Title: Proteome of resting and anti-CD3/CD28-activated naive CD4 T cells from wild-type and T cell-specific Cct8 knockout mice

Naive CD4 T cells were sorted from mouse lymph nodes, either straight into lysis buffer or after 24 hours of in vitro stimulation with plate-bound anti-CD3 and soluble anti-CD28. Cct8 encodes the theta subunit of CCT (TRiC), the cytosolic chaperonin that folds actin, tubulin and many other proteins. The knockout mice lack Cct8 only in T cells, through Cd4-Cre-driven deletion.

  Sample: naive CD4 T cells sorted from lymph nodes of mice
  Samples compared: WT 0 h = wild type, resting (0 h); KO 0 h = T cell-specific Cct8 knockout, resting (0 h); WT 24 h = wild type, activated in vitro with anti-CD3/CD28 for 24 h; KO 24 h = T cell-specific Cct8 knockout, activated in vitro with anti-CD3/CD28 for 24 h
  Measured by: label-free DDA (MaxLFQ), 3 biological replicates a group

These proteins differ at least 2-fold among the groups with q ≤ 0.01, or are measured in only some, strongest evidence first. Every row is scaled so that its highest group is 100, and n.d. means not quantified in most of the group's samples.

Importin subunit alpha-1 (Kpna2): WT 0 h = 2, KO 0 h = 6, WT 24 h = 100, KO 24 h = 20; Tetratricopeptide repeat protein 38 (Ttc38): WT 0 h = 100, KO 0 h = 51, WT 24 h = 28, KO 24 h = 8; T-complex protein 1 subunit eta (Cct7): WT 0 h = 56, KO 0 h = 11, WT 24 h = 100, KO 24 h = 18; T-complex protein 1 subunit theta (Cct8): WT 0 h = 65, KO 0 h = 12, WT 24 h = 100, KO 24 h = 14; T-complex protein 1 subunit epsilon (Cct5): WT 0 h = 60, KO 0 h = 15, WT 24 h = 100, KO 24 h = 23; T-complex protein 1 subunit zeta (Cct6a): WT 0 h = 61, KO 0 h = 16, WT 24 h = 100, KO 24 h = 18; T-complex protein 1 subunit gamma (Cct3): WT 0 h = 61, KO 0 h = 17, WT 24 h = 100, KO 24 h = 21; Tubulin beta-5 chain (Tubb5): WT 0 h = 67, KO 0 h = 19, WT 24 h = 100, KO 24 h = 16; Tubulin alpha-1B chain (Tuba1b): WT 0 h = 82, KO 0 h = 25, WT 24 h = 100, KO 24 h = 22; Basigin (Bsg): WT 0 h = 8, KO 0 h = 10, WT 24 h = 100, KO 24 h = 13; Rho family-interacting cell polarization regulator 2 (Ripor2): WT 0 h = 100, KO 0 h = 91, WT 24 h = 8, KO 24 h = 16; Striatin (Strn): WT 0 h = 100, KO 0 h = 13, WT 24 h = 58, KO 24 h = 12; IgE-binding protein (Iap): WT 0 h = n.d., KO 0 h = 12, WT 24 h = 100, KO 24 h = 93; Amino acid transporter heavy chain SLC3A2 (Slc3a2): WT 0 h = 13, KO 0 h = 22, WT 24 h = 100, KO 24 h = 67; T-complex protein 1 subunit alpha (Tcp1): WT 0 h = 50, KO 0 h = 17, WT 24 h = 100, KO 24 h = 25; Transgelin-2 (Tagln2): WT 0 h = 100, KO 0 h = 45, WT 24 h = 80, KO 24 h = 31; T-complex protein 1 subunit beta (Cct2): WT 0 h = 53, KO 0 h = 21, WT 24 h = 100, KO 24 h = 37; Protein transport protein Sec31A (Sec31a): WT 0 h = 96, KO 0 h = 23, WT 24 h = 100, KO 24 h = 21; T-complex protein 1 subunit delta (Cct4): WT 0 h = 53, KO 0 h = 20, WT 24 h = 100, KO 24 h = 31; Proto-oncogene c-Rel (Rel): WT 0 h = 21, KO 0 h = 36, WT 24 h = 98, KO 24 h = 100; Omega-amidase NIT2 (Nit2): WT 0 h = 100, KO 0 h = 38, WT 24 h = 32, KO 24 h = 23; Tubulin beta-4B chain (Tubb4b/Tubb4a): WT 0 h = 100, KO 0 h = 38, WT 24 h = 85, KO 24 h = 38; Antiviral innate immune response effector IFIT1 (Ifit1): WT 0 h = 70, KO 0 h = 100, WT 24 h = 36, KO 24 h = 72; L-lactate dehydrogenase B chain (Ldhb): WT 0 h = 64, KO 0 h = 100, WT 24 h = 39, KO 24 h = 80; Leukotriene A-4 hydrolase (Lta4h): WT 0 h = 82, KO 0 h = 100, WT 24 h = 40, KO 24 h = 63.
WD repeat-containing protein 1 (Wdr1): WT 0 h = 100, KO 0 h = 69, WT 24 h = 44, KO 24 h = 51; Moesin (Msn): WT 0 h = 100, KO 0 h = 97, WT 24 h = 45, KO 24 h = 92; RNA cytosine C(5)-methyltransferase NSUN2 (Nsun2): WT 0 h = 64, KO 0 h = 47, WT 24 h = 100, KO 24 h = 99; Peroxiredoxin-2 (Prdx2): WT 0 h = 60, KO 0 h = 100, WT 24 h = 50, KO 24 h = 76.

All detected CCT subunits (Tcp1, Cct2 to Cct8) are lowest in knockout cells at both time points and rise on activation in wild-type cells, which fits loss of the whole chaperonin complex when one subunit is missing. The CCT substrates Tubb5 and Tuba1b follow the same pattern. Activation-induced proteins such as Kpna2, Bsg and Slc3a2 peak in activated wild-type cells and stay lower in activated knockout cells, markedly so for Kpna2 and Bsg. Knockout mice are lymphopenic, so their naive T cells may already differ in history from wild-type ones.